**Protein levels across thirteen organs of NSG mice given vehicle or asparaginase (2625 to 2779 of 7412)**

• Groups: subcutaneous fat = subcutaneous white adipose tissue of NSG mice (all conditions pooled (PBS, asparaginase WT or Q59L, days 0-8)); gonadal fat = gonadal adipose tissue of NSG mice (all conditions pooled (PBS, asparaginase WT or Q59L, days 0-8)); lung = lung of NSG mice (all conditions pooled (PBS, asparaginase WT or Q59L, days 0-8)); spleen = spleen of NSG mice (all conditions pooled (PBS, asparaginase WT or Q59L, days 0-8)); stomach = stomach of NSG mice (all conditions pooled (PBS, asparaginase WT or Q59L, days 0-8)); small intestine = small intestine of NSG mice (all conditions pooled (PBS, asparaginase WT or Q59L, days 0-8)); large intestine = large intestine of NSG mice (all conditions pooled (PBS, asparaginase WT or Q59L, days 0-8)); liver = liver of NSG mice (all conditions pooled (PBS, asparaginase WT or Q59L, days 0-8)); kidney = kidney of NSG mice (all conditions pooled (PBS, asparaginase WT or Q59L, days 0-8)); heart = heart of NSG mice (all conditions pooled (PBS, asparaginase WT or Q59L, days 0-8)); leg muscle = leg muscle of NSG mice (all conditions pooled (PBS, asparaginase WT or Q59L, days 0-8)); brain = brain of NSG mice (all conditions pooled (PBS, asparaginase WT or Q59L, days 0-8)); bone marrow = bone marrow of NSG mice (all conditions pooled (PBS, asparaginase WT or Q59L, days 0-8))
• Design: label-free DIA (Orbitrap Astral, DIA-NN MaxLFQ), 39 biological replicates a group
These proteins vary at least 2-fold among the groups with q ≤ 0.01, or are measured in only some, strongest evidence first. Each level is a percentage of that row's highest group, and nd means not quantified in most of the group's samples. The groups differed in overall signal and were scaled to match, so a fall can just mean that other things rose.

| symbol | protein | subcutaneous fat | gonadal fat | lung | spleen | stomach | small intestine | large intestine | liver | kidney | heart | leg muscle | brain | bone marrow |
| --- | --- | --- | --- | --- | --- | --- | --- | --- | --- | --- | --- | --- | --- | --- |
| Eif5a | Eukaryotic translation initiation factor 5A-1 | 42 | 48 | 16 | 43 | 32 | 84 | 44 | 89 | 53 | 56 | 100 | 28 | 48 |
| Cpt1a | Carnitine O-palmitoyltransferase 1, liver isoform | 18 | 17 | 39 | 36 | 50 | 37 | 42 | 43 | 46 | 28 | 100 | 16 | 22 |
| Ppp2r5a | Serine/threonine-protein phosphatase 2A 56 kDa regulatory subunit alpha isoform | 90 | 100 | 70 | 33 | 40 | 16 | 31 | 21 | 16 | 29 | 17 | 41 | 45 |
| Efhd2 | EF-hand domain-containing protein D2 | 28 | 17 | 16 | 26 | 57 | 43 | 30 | 32 | 22 | 24 | 17 | 100 | 20 |
| Rnf214 | RING finger protein 214 | 27 | 25 | 27 | 19 | 23 | 38 | 29 | 44 | 35 | 38 | 26 | 100 | 16 |
| Adar | Double-stranded RNA-specific adenosine deaminase | 16 | 18 | 26 | 44 | 34 | 100 | 43 | 24 | 24 | nd | nd | 44 | 36 |
| Ywhaz | 14-3-3 protein zeta/delta | 33 | 34 | 50 | 42 | 52 | 38 | 52 | 25 | 49 | 25 | 16 | 100 | 37 |
| Surf4 | Surfeit locus protein 4 | 56 | 89 | 16 | 68 | 100 | nd | 65 | 25 | 23 | 38 | 52 | 49 | 68 |
| Nudt5 | ADP-sugar pyrophosphatase | 92 | 100 | 30 | 56 | 34 | 45 | 32 | 40 | 46 | 19 | 16 | 32 | 60 |
| Bsn | Protein bassoon | nd | nd | nd | nd | 14 | nd | 7 | nd | nd | nd | nd | 100 | nd |
| Kng2 | HMW kininogen-II | 100 | 96 | 33 | 16 | nd | nd | nd | 83 | 74 | 84 | 58 | nd | 31 |
| Cyp20a1 | Cytochrome P450 20A1 | 76 | 77 | 100 | 52 | 78 | 49 | 61 | 36 | 29 | 28 | nd | 16 | 38 |
| Ube2l6 | Ubiquitin/ISG15-conjugating enzyme E2 L6 | nd | 16 | nd | 76 | nd | nd | nd | 29 | nd | nd | nd | nd | 100 |
| Opa1 | Dynamin-like GTPase OPA1, mitochondrial | 22 | 23 | 21 | 17 | 35 | 16 | 24 | 25 | 44 | 100 | 33 | 89 | 16 |
| Fbxl22 | F-box and leucine-rich protein 22 | 16 | nd | nd | nd | 21 | nd | 17 | nd | nd | nd | nd | nd | 100 |
| Triobp | TRIO and F-actin-binding protein | 78 | 79 | 73 | 50 | 62 | 73 | 87 | 81 | 100 | 61 | 52 | 16 | 51 |
| Apol9b | Apolipoprotein L 9b | nd | nd | nd | nd | nd | 100 | 16 | 39 | nd | nd | nd | nd | nd |
| Rap1gap2 | Rap1 GTPase-activating protein 2 | nd | nd | nd | 22 | 48 | nd | 26 | nd | 16 | 32 | nd | 100 | 21 |
| Trim25 | E3 ubiquitin/ISG15 ligase TRIM25 | 70 | 61 | 80 | 96 | 100 | 73 | 94 | 88 | 79 | 32 | 31 | 16 | 88 |
| Ecm1 | Extracellular matrix protein 1 | 100 | 65 | 84 | 45 | 57 | 29 | 31 | 93 | 65 | 36 | 66 | 16 | 34 |
| Ptpa | Serine/threonine-protein phosphatase 2A activator | 69 | 80 | 56 | 84 | 37 | 16 | 36 | 24 | 27 | 33 | 31 | 95 | 100 |
| Rab12 | Ras-related protein Rab-12 | 30 | 34 | 100 | 26 | 24 | nd | 16 | 16 | 20 | 50 | 57 | 71 | 20 |
| Gls2 | Glutaminase liver isoform, mitochondrial | nd | nd | nd | nd | nd | nd | nd | 100 | nd | nd | nd | 16 | nd |
| Lamtor5 | Ragulator complex protein LAMTOR5 | 100 | 83 | 45 | 17 | 39 | 32 | 52 | 75 | 94 | 60 | 70 | 45 | 16 |
| Ubxn6 | UBX domain-containing protein 6 | 23 | 24 | 42 | 28 | 40 | nd | 23 | 16 | 16 | 42 | 28 | 100 | 30 |
| B4galnt1 | Beta-1,4 N-acetylgalactosaminyltransferase 1 | nd | nd | 26 | 55 | 34 | 68 | 60 | nd | nd | nd | nd | 16 | 100 |
| Pof1b | Protein POF1B | nd | nd | 16 | nd | 98 | 61 | 100 | nd | nd | nd | nd | nd | nd |
| P10404 | MLV-related proviral Env polyprotein | nd | 40 | 16 | 75 | nd | nd | 17 | 32 | nd | nd | nd | nd | 100 |
| Ptprj | Receptor-type tyrosine-protein phosphatase eta | 36 | 30 | 49 | 100 | 16 | nd | 24 | 28 | 33 | nd | nd | 52 | 82 |
| Sh3glb1 | Endophilin-B1 | 93 | 100 | 58 | 55 | 35 | 16 | 32 | 26 | 25 | 59 | 47 | 49 | 44 |
| Mki67 | Proliferation marker protein Ki-67 | nd | 20 | 16 | 100 | 20 | 39 | 26 | nd | nd | nd | nd | nd | 92 |
| Olfm4 | Olfactomedin-4 | nd | nd | 16 | 16 | nd | 39 | nd | nd | nd | nd | nd | nd | 100 |
| Mavs | Mitochondrial antiviral-signaling protein | 47 | 48 | 30 | 39 | 42 | nd | 28 | 100 | 46 | 64 | 83 | 16 | 25 |
| Ero1b | ERO1-like protein beta | 33 | 26 | 40 | 53 | 98 | 65 | 20 | 100 | 16 | nd | nd | 37 | 53 |
| Fbln2 | Fibulin-2 | 100 | 53 | 29 | nd | 55 | 27 | 39 | nd | 16 | 40 | 42 | nd | nd |
| Kdm5b | Lysine-specific demethylase 5B | nd | nd | nd | nd | nd | 100 | 17 | 16 | nd | nd | nd | nd | nd |
| Tmem143 | Transmembrane protein 143 | 19 | 19 | nd | nd | 18 | nd | nd | nd | nd | 100 | 49 | 16 | nd |
| Arfgap2 | ADP-ribosylation factor GTPase-activating protein 2 | 25 | 29 | 21 | 16 | 25 | 30 | 24 | 100 | 35 | 32 | 49 | 25 | 16 |
| Scarb2 | Lysosome membrane protein 2 | 54 | 48 | 100 | 33 | 46 | 35 | 53 | 47 | 21 | 28 | 20 | 31 | 16 |
| Pdcd6 | Programmed cell death protein 6 | 36 | 42 | 41 | 20 | 24 | 100 | 30 | 16 | 24 | 25 | 16 | 64 | 22 |
| Comt | Catechol O-methyltransferase | 46 | 64 | 26 | 26 | 18 | 48 | 22 | 100 | 62 | 52 | 31 | 16 | 21 |
| Slc44a1 | Choline transporter-like protein 1 | 29 | 20 | 28 | 30 | 16 | nd | 31 | nd | nd | nd | nd | 100 | 22 |
| Acsf3 | Malonate--CoA ligase ACSF3, mitochondrial | 56 | 44 | 16 | 17 | 44 | 34 | 43 | 50 | 100 | 97 | 34 | 45 | 20 |
| 2410002F23Rik | RIKEN cDNA 2410002F23 gene | 21 | 25 | nd | 16 | nd | nd | nd | nd | nd | 27 | nd | 100 | 20 |
| Agap1 | Arf-GAP with GTPase, ANK repeat and PH domain-containing protein 1 | 18 | 16 | 66 | 35 | 29 | nd | 27 | nd | 29 | nd | nd | 100 | 25 |
| Mrpl19 | Large ribosomal subunit protein bL19m | 30 | 29 | 16 | 28 | 36 | 45 | 47 | 39 | 51 | 100 | 59 | 39 | 28 |
| Mrpl20 | Large ribosomal subunit protein bL20m | 21 | 26 | 16 | 43 | 37 | 24 | 49 | 53 | 47 | 100 | 42 | 36 | 40 |
| Lonp2 | Lon protease homolog 2, peroxisomal | 45 | 39 | 18 | 40 | 28 | 36 | 22 | 100 | 42 | nd | nd | 16 | 40 |
| Grk2 | Beta-adrenergic receptor kinase 1 | 34 | 36 | 33 | 82 | 40 | 41 | 31 | 19 | 16 | nd | nd | 95 | 100 |
| Gltp | Glycolipid transfer protein | 29 | 27 | 58 | 53 | 45 | 16 | 31 | nd | 26 | nd | nd | 100 | 37 |
| Uap1 | UDP-N-acetylhexosamine pyrophosphorylase | 52 | 34 | 16 | 29 | 33 | 57 | 100 | 27 | 38 | 19 | 25 | 16 | 41 |
| Adcy9 | Adenylate cyclase type 9 | nd | 18 | 38 | 29 | 16 | nd | 17 | nd | nd | 28 | nd | 100 | 31 |
| Dhcr24 | Delta(24)-sterol reductase | 18 | 19 | 83 | 23 | 64 | 49 | 39 | 100 | 57 | nd | nd | 16 | 20 |
| Hat1 | Histone acetyltransferase type B catalytic subunit | nd | nd | 16 | 71 | 19 | 59 | 28 | nd | nd | nd | nd | nd | 100 |
| Srpk2 | SRSF protein kinase 2 | 23 | 26 | 28 | 23 | 31 | 18 | 26 | 16 | 18 | 25 | 28 | 100 | 28 |
| Pik3cg | Phosphatidylinositol 4,5-bisphosphate 3-kinase catalytic subunit gamma isoform | 100 | 20 | 24 | 36 | 16 | nd | nd | nd | nd | nd | nd | nd | 48 |
| Ddost | Dolichyl-diphosphooligosaccharide--protein glycosyltransferase 48 kDa subunit | 74 | 70 | 47 | 67 | 100 | 26 | 78 | 72 | 34 | 16 | 24 | 37 | 80 |
| Aco1 | Cytoplasmic aconitate hydratase | 55 | 54 | 16 | 25 | 27 | 40 | 36 | 67 | 100 | 31 | 20 | 16 | 19 |
| Txndc9 | Thioredoxin domain-containing protein 9 | 29 | 35 | nd | 82 | 20 | nd | 16 | 30 | nd | 41 | 43 | 73 | 100 |
| Iyd | Iodotyrosine deiodinase 1 | nd | nd | 30 | nd | 87 | 34 | 16 | 100 | 100 | nd | nd | nd | nd |
| Mrpl46 | Large ribosomal subunit protein mL46 | 33 | 34 | 16 | 30 | 47 | 58 | 58 | 48 | 56 | 100 | 45 | 32 | 29 |
| Sra1 | Steroid receptor RNA activator 1 | 39 | 40 | 16 | 23 | 27 | 33 | 33 | 43 | 34 | 47 | 100 | 41 | 25 |
| Serpina3m | Serine protease inhibitor A3M | 100 | 88 | 52 | 16 | 28 | nd | nd | 53 | 52 | 90 | 64 | nd | 32 |
| Armt1 | Damage-control phosphatase ARMT1 | 20 | 21 | 19 | 26 | 16 | 22 | 20 | 30 | 19 | 39 | 100 | 39 | 34 |
| Oxnad1 | Oxidoreductase NAD-binding domain-containing protein 1 | 21 | 19 | 16 | 22 | 40 | 45 | 25 | 31 | 46 | 100 | nd | 23 | 18 |
| Slc35a2 | UDP-galactose translocator | nd | nd | 16 | nd | 77 | nd | 100 | nd | nd | nd | nd | 18 | nd |
| Gca | Grancalcin | 16 | 24 | 46 | 17 | 31 | 44 | 28 | nd | 33 | 69 | nd | 38 | 100 |
| Sec31a | Protein transport protein Sec31A | 49 | 50 | 60 | 45 | 89 | 50 | 72 | 100 | 66 | 22 | 16 | 49 | 40 |
| Dgkz | Diacylglycerol kinase zeta | 21 | 18 | 42 | 38 | 24 | 36 | 24 | 16 | 19 | 29 | 41 | 100 | 58 |
| Palm3 | Paralemmin-3 | nd | 22 | nd | 16 | 38 | nd | nd | nd | 100 | nd | nd | 26 | nd |
| Ncf4 | Neutrophil cytosol factor 4 | 16 | 18 | 22 | 26 | nd | nd | 18 | nd | nd | nd | nd | nd | 100 |
| Man2a2 | Alpha-mannosidase 2x | 29 | 29 | 33 | 31 | 23 | nd | 16 | nd | nd | 36 | 100 | 34 | 35 |
| Lpcat3 | Lysophospholipid acyltransferase 5 | 76 | 89 | 66 | 54 | 42 | 100 | 38 | 42 | 42 | 28 | 24 | 16 | 49 |
| Tes | Testin | 16 | 22 | 36 | 21 | 100 | 62 | 89 | nd | 28 | nd | nd | nd | 26 |
| Gstm5 | Glutathione S-transferase Mu 5 | 33 | 46 | 17 | 40 | 44 | nd | 38 | 16 | 31 | 61 | 88 | 100 | 40 |
| Ckap5 | Cytoskeleton-associated protein 5 | 25 | 23 | 55 | 40 | 46 | 33 | 32 | 18 | 21 | 19 | 16 | 100 | 46 |
| Ctsa | Lysosomal protective protein | 47 | 46 | 29 | 100 | 35 | 25 | 54 | 36 | 70 | 23 | 22 | 16 | 85 |
| Plekha6 | Pleckstrin homology domain-containing family A member 6 | nd | 36 | 16 | 29 | 41 | 61 | 100 | 40 | 90 | 61 | nd | 42 | nd |
| Rmnd1 | Required for meiotic nuclear division protein 1 homolog | 34 | 36 | 16 | nd | 48 | nd | 21 | nd | 44 | 100 | 48 | 99 | nd |
| Ap1g1 | AP-1 complex subunit gamma-1 | 34 | 38 | 52 | 73 | 81 | nd | 49 | 44 | 44 | 16 | 17 | 100 | 71 |
| Tap1 | Antigen peptide transporter 1 | 59 | 41 | 78 | 73 | 33 | 100 | 32 | 29 | 16 | nd | nd | nd | 56 |
| Khdrbs1 | KH domain-containing, RNA-binding, signal transduction-associated protein 1 | 39 | 41 | 48 | 85 | 41 | 20 | 53 | 32 | 34 | 25 | 16 | 75 | 100 |
| Plcb4 | 1-phosphatidylinositol 4,5-bisphosphate phosphodiesterase | 52 | 50 | 67 | 43 | 46 | 31 | 57 | nd | nd | 56 | 34 | 100 | 16 |
| Ctsb | Cathepsin B | 90 | 100 | 16 | 98 | 43 | 27 | 29 | 44 | 32 | 30 | 41 | 19 | 75 |
| Ctnna3 | Catenin alpha-3 | nd | nd | nd | nd | 17 | nd | 16 | nd | nd | 100 | nd | 33 | nd |
| Dnajc12 | DnaJ homolog subfamily C member 12 | nd | nd | nd | nd | nd | nd | nd | nd | 100 | nd | nd | 10 | nd |
| Prpf8 | Pre-mRNA-processing-splicing factor 8 | 29 | 28 | 56 | 86 | 52 | 56 | 59 | 33 | 33 | 22 | 16 | 43 | 100 |
| Nbea | Neurobeachin | 25 | 17 | 29 | 27 | 22 | 17 | 17 | nd | 16 | nd | nd | 100 | 38 |
| Rcn3 | Reticulocalbin-3 | 100 | 49 | 31 | 21 | 35 | 35 | 35 | 16 | 33 | 25 | 28 | nd | 17 |
| Chi3l1 | Chitinase-3-like protein 1 | nd | nd | 22 | 16 | 18 | nd | nd | nd | nd | nd | nd | nd | 100 |
| Ormdl2 | ORM1-like protein 2 | 75 | 100 | 36 | 45 | 50 | 30 | 53 | 45 | 20 | nd | nd | 16 | 43 |
| Pold1 | DNA polymerase delta catalytic subunit | 18 | 20 | 26 | 74 | 27 | 68 | 34 | 16 | 22 | nd | nd | 19 | 100 |
| Hsbp1 | Heat shock factor-binding protein 1 | 35 | 34 | 26 | nd | 21 | 45 | 22 | 16 | 30 | 41 | 21 | 100 | nd |
| Rpn2 | Dolichyl-diphosphooligosaccharide--protein glycosyltransferase subunit 2 | 68 | 60 | 76 | 64 | 100 | 51 | 83 | 66 | 38 | 16 | 27 | 30 | 76 |
| Impdh1 | Inosine-5'-monophosphate dehydrogenase 1 | 38 | 38 | 100 | 45 | 29 | 21 | 28 | 19 | 16 | 23 | 26 | 32 | 47 |
| Tgtp2/Tgtp1 | T-cell-specific guanine nucleotide triphosphate-binding protein 2 | 41 | 36 | 40 | 100 | 17 | 57 | 16 | 31 | 41 | nd | nd | nd | 59 |
| Kalrn | Kalirin | 16 | 20 | 50 | 100 | 57 | 83 | 25 | 34 | nd | 36 | nd | 80 | 82 |
| Micu1 | Calcium uptake protein 1, mitochondrial | 19 | 17 | 26 | 16 | 48 | 100 | 85 | 22 | 31 | 26 | 35 | 87 | 17 |
| Pcbd2 | Pterin-4-alpha-carbinolamine dehydratase 2 | 34 | 36 | 29 | 16 | 37 | nd | 24 | 33 | 57 | 100 | nd | 23 | 18 |
| Snx7 | Sorting nexin-7 | 38 | 36 | 45 | 21 | 34 | 93 | 48 | 46 | 100 | 20 | nd | 38 | 16 |
| Hsd17b6 | 17-beta-hydroxysteroid dehydrogenase type 6 | nd | nd | nd | nd | 11 | 53 | nd | 100 | nd | nd | nd | nd | nd |
| Api5 | Apoptosis inhibitor 5 | 45 | 45 | 88 | 100 | 74 | 98 | 78 | 75 | 69 | 18 | 16 | 59 | 98 |
| Pck2 | Phosphoenolpyruvate carboxykinase [GTP], mitochondrial | 31 | 37 | 31 | 100 | 40 | 57 | 81 | 17 | 37 | 23 | 16 | 53 | 90 |
| Nat8f2 | N-acetyltransferase family 8 member 2 | nd | nd | nd | nd | nd | nd | nd | 100 | 10 | nd | nd | nd | nd |
| Mvd | Diphosphomevalonate decarboxylase | 25 | 30 | 16 | 18 | 27 | 40 | 56 | 85 | 100 | nd | nd | 25 | 19 |
| Slc7a14 | Solute carrier family 7 member 14 | nd | nd | nd | nd | nd | nd | 11 | nd | nd | nd | nd | 100 | nd |
| Dnajb5 | DnaJ homolog subfamily B member 5 | nd | nd | 16 | nd | 44 | 17 | 38 | nd | nd | 32 | 100 | 28 | nd |
| Plscr3 | Phospholipid scramblase 3 | 42 | 50 | 100 | 45 | 20 | nd | 16 | nd | nd | 21 | nd | 24 | 33 |
| Nt5c3b | 7-methylguanosine phosphate-specific 5'-nucleotidase | nd | 16 | 27 | 21 | 25 | 27 | 33 | nd | nd | 100 | nd | 27 | 21 |
| Camsap2 | Calmodulin-regulated spectrin-associated protein 2 | 31 | 28 | 34 | 35 | 28 | nd | 16 | 27 | 32 | nd | nd | 100 | 28 |
| Clec4f | C-type lectin domain family 4 member F | nd | nd | nd | 16 | nd | nd | nd | 100 | nd | nd | nd | nd | nd |
| Cdc42bpg | Serine/threonine-protein kinase MRCK gamma | 20 | 18 | 100 | 25 | 30 | 26 | 22 | 16 | 21 | nd | nd | nd | 21 |
| Dars2 | Aspartate--tRNA ligase, mitochondrial | 30 | 34 | 16 | 43 | 33 | 28 | 49 | 24 | 46 | 100 | 48 | 39 | 42 |
| Tmem109 | Voltage-gated monoatomic cation channel TMEM109 | 82 | 100 | 50 | 31 | 32 | 30 | 20 | 29 | 16 | 39 | 90 | 19 | 17 |
| Itpr1 | Inositol 1,4,5-trisphosphate-gated calcium channel ITPR1 | 19 | 16 | 37 | 44 | 38 | 27 | 26 | 18 | 36 | 36 | nd | 100 | 27 |
| Mtus2 | Microtubule-associated tumor suppressor candidate 2 homolog | nd | nd | nd | nd | nd | nd | nd | nd | 100 | 49 | nd | 16 | nd |
| Mpl | Thrombopoietin receptor | 31 | 33 | nd | nd | 16 | nd | 19 | nd | nd | 100 | nd | 17 | 49 |
| Rbfox1 | RNA binding protein fox-1 homolog 1 | 32 | 27 | 16 | nd | 21 | nd | 23 | 19 | nd | 56 | 97 | 100 | nd |
| Acp6 | Lysophosphatidic acid phosphatase type 6 | 48 | 45 | 17 | 22 | 26 | 63 | 61 | 44 | 80 | 100 | 40 | 25 | 25 |
| H2-Q10 | H-2 class I histocompatibility antigen, Q10 alpha chain | 99 | 81 | 74 | 34 | 22 | 82 | 20 | 100 | 46 | 72 | 26 | 17 | 43 |
| Gla | Alpha-galactosidase A | 55 | 71 | 55 | 77 | 51 | 87 | 90 | 63 | nd | 17 | 50 | 44 | 100 |
| Hp1bp3 | Heterochromatin protein 1-binding protein 3 | 49 | 49 | 100 | 35 | 53 | 17 | 57 | 26 | 40 | 50 | 21 | 63 | 17 |
| Ralb | Ras-related protein Ral-B | 50 | 46 | 100 | 26 | 37 | 57 | 38 | nd | 42 | 17 | nd | 18 | 22 |
| Hnrnpl | Heterogeneous nuclear ribonucleoprotein L | 43 | 37 | 57 | 100 | 46 | 19 | 69 | 17 | 36 | 34 | 23 | 66 | 93 |
| Ccdc124 | Coiled-coil domain-containing protein 124 | 27 | 28 | 26 | 17 | 21 | 20 | 26 | 63 | 34 | 42 | 100 | 30 | 26 |
| Hint1 | Adenosine 5'-monophosphoramidase HINT1 | 35 | 29 | 27 | 17 | 23 | 20 | 52 | 50 | 75 | 69 | 100 | 48 | 17 |
| Capn1 | Calpain-1 catalytic subunit | 42 | 42 | 68 | 54 | 61 | 54 | 64 | 17 | 25 | 27 | 100 | 20 | 73 |
| Rpe | Ribulose-phosphate 3-epimerase | 100 | 95 | 54 | 26 | 51 | 39 | 62 | 17 | 37 | 37 | 35 | 22 | 37 |
| Cdhr5 | Cadherin-related family member 5 | nd | nd | nd | nd | nd | 42 | 30 | 17 | 100 | nd | nd | nd | nd |
| Mark2 | Serine/threonine-protein kinase MARK2 | 28 | 30 | 52 | 29 | 44 | 50 | 46 | 17 | 34 | 25 | 21 | 100 | 31 |
| Diaph1 | Protein diaphanous homolog 1 | 28 | 33 | 100 | 54 | 41 | 78 | 47 | 43 | 28 | 17 | 41 | 31 | 81 |
| Nop2 | 28S rRNA (cytosine-C(5))-methyltransferase | 25 | 29 | 31 | 67 | 56 | 100 | 47 | 46 | 30 | 17 | nd | 18 | 81 |
| Ptk2b | Protein-tyrosine kinase 2-beta | 18 | 22 | 18 | 32 | 18 | 30 | 17 | 17 | 34 | nd | nd | 100 | 29 |
| Clpx | ATP-dependent clpX-like chaperone, mitochondrial | 40 | 44 | 17 | 30 | 34 | 41 | 27 | 100 | 80 | 44 | 33 | 19 | 29 |
| Ppp1r12a | Protein phosphatase 1 regulatory subunit 12A | 32 | 29 | 48 | 23 | 70 | 46 | 100 | 24 | 34 | 43 | 21 | 25 | 17 |
| Sdhaf4 | Succinate dehydrogenase assembly factor 4, mitochondrial | 17 | 20 | nd | nd | nd | 32 | 21 | 48 | 56 | 100 | 27 | 36 | nd |
| Slfn14 | Protein SLFN14 | nd | nd | 12 | 32 | 96 | nd | nd | nd | 100 | nd | nd | nd | 36 |
| Max | Protein max | 25 | 27 | 17 | nd | 23 | 100 | 38 | 21 | 26 | 30 | 24 | 19 | nd |
| Mrps27 | Small ribosomal subunit protein mS27 | 61 | 57 | 17 | 37 | 59 | 87 | 58 | 88 | 88 | 100 | 37 | 59 | 43 |
| Hip1r | Huntingtin-interacting protein 1-related protein | 18 | 17 | 44 | 23 | 100 | 45 | 23 | 22 | 29 | nd | nd | 54 | 28 |
| Tomm20 | Mitochondrial import receptor subunit TOM20 homolog | nd | 38 | 19 | 18 | 32 | nd | 17 | nd | nd | 100 | nd | 42 | nd |
| Urod | Uroporphyrinogen decarboxylase | 20 | 22 | 30 | 92 | 18 | nd | 19 | 30 | 26 | 20 | 29 | 17 | 100 |
| Lcp2 | Lymphocyte cytosolic protein 2 | 32 | 42 | 28 | 100 | nd | nd | 17 | 49 | nd | 18 | nd | nd | 95 |
| Sgta | Small glutamine-rich tetratricopeptide repeat-containing protein alpha | 95 | 100 | 30 | 17 | 39 | 41 | 34 | 71 | 65 | 71 | 68 | 75 | 22 |
| Ubl3 | Ubiquitin-like protein 3 | 45 | 49 | 100 | 20 | 38 | 48 | 29 | nd | 17 | nd | nd | 71 | 17 |
| Eps8 | Epidermal growth factor receptor kinase substrate 8 | 60 | 41 | 40 | 36 | 53 | 100 | 77 | 17 | 80 | 25 | nd | 73 | 17 |
| Bloc1s3 | Biogenesis of lysosome-related organelles complex 1 subunit 3 | 58 | 49 | 31 | 24 | 28 | 46 | 40 | 46 | 100 | 66 | nd | 17 | 24 |
| Dctn3 | Dynactin subunit 3 | 28 | 41 | 38 | 27 | 30 | nd | 29 | 17 | 19 | 40 | 33 | 100 | 31 |
| Pcdhb14 | Protocadherin beta-14 | 20 | 17 | nd | nd | nd | nd | nd | 21 | 100 | nd | nd | 53 | nd |
| Iars2 | Isoleucine--tRNA ligase, mitochondrial | 31 | 38 | 22 | 19 | 35 | 24 | 38 | 29 | 38 | 100 | 34 | 41 | 17 |
| Limd1 | LIM domain-containing protein 1 | 53 | 45 | 59 | 31 | 45 | 100 | 63 | 33 | 85 | 100 | 78 | 19 | 17 |
| Tnks1bp1 | 182 kDa tankyrase-1-binding protein | 89 | 100 | 94 | 29 | 78 | 60 | 67 | 81 | 75 | 49 | 48 | 49 | 17 |
| Timm21 | Mitochondrial import inner membrane translocase subunit Tim21 | 39 | 38 | 18 | 17 | 42 | 21 | 30 | 37 | 32 | 100 | 32 | 19 | 18 |
| Canx | Calnexin | 70 | 68 | 84 | 98 | 81 | 89 | 63 | 44 | 56 | 35 | 17 | 94 | 100 |
| Fth1 | Ferritin heavy chain | 70 | 32 | 25 | 47 | 18 | 33 | 17 | 33 | 22 | 93 | 100 | 34 | 78 |